**Detergent-insoluble RNA-binding proteins in human dorsolateral prefrontal cortex from control, asymptomatic Alzheimer's, Alzheimer's and Parkinson's disease brains**

Post-mortem dorsolateral prefrontal cortex (Brodmann area 9) was taken from cognitively normal controls, people with asymptomatic Alzheimer's disease (plaque pathology without dementia), people with Alzheimer's disease and people with Parkinson's disease. The detergent-insoluble fraction, where aggregated proteins collect, was digested and measured by targeted parallel reaction monitoring. The targeted panel covers RNA-binding proteins chosen from a deep survey of pooled material, along with tau, APP and amyloid-beta peptides, so it samples only part of the insoluble proteome.

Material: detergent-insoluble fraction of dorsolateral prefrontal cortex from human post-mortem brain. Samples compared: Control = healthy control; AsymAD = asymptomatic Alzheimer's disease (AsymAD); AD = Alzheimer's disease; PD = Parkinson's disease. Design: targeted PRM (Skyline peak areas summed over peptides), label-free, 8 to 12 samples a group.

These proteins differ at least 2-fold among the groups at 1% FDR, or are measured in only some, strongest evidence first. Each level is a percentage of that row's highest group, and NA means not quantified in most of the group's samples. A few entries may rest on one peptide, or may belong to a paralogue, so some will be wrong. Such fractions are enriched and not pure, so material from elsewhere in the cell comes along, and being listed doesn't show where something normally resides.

* ABETA38 — Control = <1, AsymAD = 45, AD = 100, PD = <1
* ABETA40 — Control = <1, AsymAD = 45, AD = 100, PD = <1
* ABETA42 — Control = <1, AsymAD = 46, AD = 100, PD = <1
* MAPT Microtubule-associated protein tau — Control = 3, AsymAD = 4, AD = 100, PD = 3
* SNRNP70 U1 small nuclear ribonucleoprotein 70 kDa — Control = 11, AsymAD = 31, AD = 100, PD = 12
* SNRPA U1 small nuclear ribonucleoprotein A — Control = 18, AsymAD = 46, AD = 100, PD = 19
* SNRPN Small nuclear ribonucleoprotein-associated protein N — Control = 31, AsymAD = 57, AD = 100, PD = 36
* SNRPD1 Small nuclear ribonucleoprotein Sm D1 — Control = 28, AsymAD = 63, AD = 100, PD = 42
* SNRPG Small nuclear ribonucleoprotein G — Control = 27, AsymAD = 55, AD = 100, PD = 34
* SNRPE Small nuclear ribonucleoprotein E — Control = 45, AsymAD = 50, AD = 100, PD = 33
* SNRPD3 Small nuclear ribonucleoprotein Sm D3 — Control = 35, AsymAD = 63, AD = 100, PD = 41
* LUC7L Putative RNA-binding protein Luc7-like 1 — Control = 47, AsymAD = 69, AD = 100, PD = 64

Amyloid-beta peptides (Aβ38, Aβ40, Aβ42) are highest in Alzheimer's disease and intermediate in asymptomatic Alzheimer's disease. Tau rises almost only in symptomatic disease, in line with tangles forming later than plaques. U1 snRNP components (SNRNP70, SNRPA and the Sm proteins) and LUC7L also peak in Alzheimer's disease, most with intermediate levels in the asymptomatic group, which fits the known co-aggregation of U1 snRNP with Alzheimer pathology.